== Lymph node CD8+ T cell proteome of HLA-B*57:01 transgenic and non-transgenic mice given abacavir or vehicle ==

Abacavir is an HIV reverse transcriptase inhibitor that causes a severe hypersensitivity reaction almost only in people carrying the HLA-B*57:01 allele. The drug sits in the peptide-binding groove of this HLA molecule and changes which self-peptides it presents, so CD8+ T cells can respond to it. Here, mice carrying a human-mouse chimeric HLA-B*57:01 transgene and their non-transgenic littermates were depleted of CD4+ T cells and given abacavir or vehicle. CD8+ T cells were then isolated from their lymph nodes.

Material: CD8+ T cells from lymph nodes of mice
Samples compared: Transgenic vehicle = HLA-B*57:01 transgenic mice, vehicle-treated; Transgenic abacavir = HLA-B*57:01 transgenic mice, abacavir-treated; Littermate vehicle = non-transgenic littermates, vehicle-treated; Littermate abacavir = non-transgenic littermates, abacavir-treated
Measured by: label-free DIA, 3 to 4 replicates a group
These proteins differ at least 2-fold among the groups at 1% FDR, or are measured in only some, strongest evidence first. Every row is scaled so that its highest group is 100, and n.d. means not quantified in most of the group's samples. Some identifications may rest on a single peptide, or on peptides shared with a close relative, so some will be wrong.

Atraid All-trans retinoic acid-induced differentiation factor [Q6PGD0] [Transgenic vehicle = 93, Transgenic abacavir = 100, Littermate vehicle = 11, Littermate abacavir = 60]
Havcr2 Hepatitis A virus cellular receptor 2 homolog [Q8VIM0] [Transgenic vehicle = 17, Transgenic abacavir = 100, Littermate vehicle = 10, Littermate abacavir = 14]
Selenoi Ethanolaminephosphotransferase 1 [Q80TA1] [Transgenic vehicle = 15, Transgenic abacavir = 21, Littermate vehicle = 86, Littermate abacavir = 100]
S100a4 Protein S100-A4 [P07091] [Transgenic vehicle = 48, Transgenic abacavir = 100, Littermate vehicle = 13, Littermate abacavir = 17]
Ccl5 C-C motif chemokine 5 [P30882] [Transgenic vehicle = 19, Transgenic abacavir = 17, Littermate vehicle = 100, Littermate abacavir = 44]
Cstb Cystatin-B [Q62426] [Transgenic vehicle = 100, Transgenic abacavir = 93, Littermate vehicle = 16, Littermate abacavir = 25]
Hsbp1 Heat shock factor-binding protein 1 [Q9CQZ1] [Transgenic vehicle = 100, Transgenic abacavir = 85, Littermate vehicle = 17, Littermate abacavir = 45]
Cdca8 Borealin [Q8BHX3] [Transgenic vehicle = 31, Transgenic abacavir = 100, Littermate vehicle = 21, Littermate abacavir = 20]
Hjurp Holliday junction recognition protein [Q6PG16] [Transgenic vehicle = 52, Transgenic abacavir = 100, Littermate vehicle = 21, Littermate abacavir = 31]
Itga3 Integrin alpha-3 [Q62470] [Transgenic vehicle = n.d., Transgenic abacavir = 100, Littermate vehicle = 26, Littermate abacavir = n.d.]
Tmem126a Transmembrane protein 126A [Q9D8Y1] [Transgenic vehicle = 88, Transgenic abacavir = 100, Littermate vehicle = 27, Littermate abacavir = 33]
Slamf6 SLAM family member 6 [Q9ET39] [Transgenic vehicle = 75, Transgenic abacavir = 100, Littermate vehicle = 30, Littermate abacavir = 44]
Adamtsl1 ADAMTS-like protein 1 [Q8BLI0] [Transgenic vehicle = 32, Transgenic abacavir = 29, Littermate vehicle = 100, Littermate abacavir = 68]
Banf1 Barrier-to-autointegration factor [O54962] [Transgenic vehicle = 100, Transgenic abacavir = 78, Littermate vehicle = 40, Littermate abacavir = 32]
Meis3 Homeobox protein Meis3 [P97368] [Transgenic vehicle = 34, Transgenic abacavir = 38, Littermate vehicle = 100, Littermate abacavir = 97]
Gen1 Flap endonuclease GEN homolog 1 [Q8BMI4] [Transgenic vehicle = 61, Transgenic abacavir = 100, Littermate vehicle = 34, Littermate abacavir = 37]
Gtpbp10 GTP-binding protein 10 [Q8K013] [Transgenic vehicle = 83, Transgenic abacavir = 100, Littermate vehicle = 41, Littermate abacavir = 59]
Zxdb Zinc finger X-linked protein ZXDB [A2CE44] [Transgenic vehicle = 100, Transgenic abacavir = 81, Littermate vehicle = 37, Littermate abacavir = 47]
Ttpal Alpha-tocopherol transfer protein-like [Q9D3D0] [Transgenic vehicle = 84, Transgenic abacavir = 100, Littermate vehicle = 50, Littermate abacavir = 38]
Hk3 Hexokinase-3 [Q3TRM8] [Transgenic vehicle = 70, Transgenic abacavir = 100, Littermate vehicle = 42, Littermate abacavir = 39]
Klrb1b Killer cell lectin-like receptor subfamily B member 1B allele A [P27812] [Transgenic vehicle = 61, Transgenic abacavir = 100, Littermate vehicle = 53, Littermate abacavir = 40]
Pgd 6-phosphogluconate dehydrogenase, decarboxylating [Q9DCD0] [Transgenic vehicle = 90, Transgenic abacavir = 100, Littermate vehicle = 48, Littermate abacavir = 53]
Arpp19 cAMP-regulated phosphoprotein 19 [P56212] [Transgenic vehicle = 98, Transgenic abacavir = 100, Littermate vehicle = 42, Littermate abacavir = 44]
Cd47 Leukocyte surface antigen CD47 [Q61735] [Transgenic vehicle = 90, Transgenic abacavir = 100, Littermate vehicle = 43, Littermate abacavir = 49]
Exosc3 Exosome complex component RRP40 [Q7TQK4] [Transgenic vehicle = 100, Transgenic abacavir = 94, Littermate vehicle = 48, Littermate abacavir = 56]
Cdc45 Cell division control protein 45 homolog [Q9Z1X9] [Transgenic vehicle = 71, Transgenic abacavir = 100, Littermate vehicle = 50, Littermate abacavir = 47]
Myef2 Myelin expression factor 2 [Q8C854] [Transgenic vehicle = 85, Transgenic abacavir = 100, Littermate vehicle = 47, Littermate abacavir = 46]
Epn1 Epsin-1 [Q80VP1] [Transgenic vehicle = 96, Transgenic abacavir = 100, Littermate vehicle = 50, Littermate abacavir = 48]

Few proteins differ among the groups. The clearest pattern is in transgenic mice given abacavir, where the inhibitory receptor TIM-3 (Havcr2), S100-A4 and the cell-cycle proteins borealin (Cdca8), HJURP and Cdc45 reach their highest levels, consistent with CD8+ T cell activation and proliferation in the only group that has both the allele and the drug. Integrin alpha-3 was highest in that group, was found at about a quarter of that level in vehicle-treated littermates, and was not detected in the other two groups.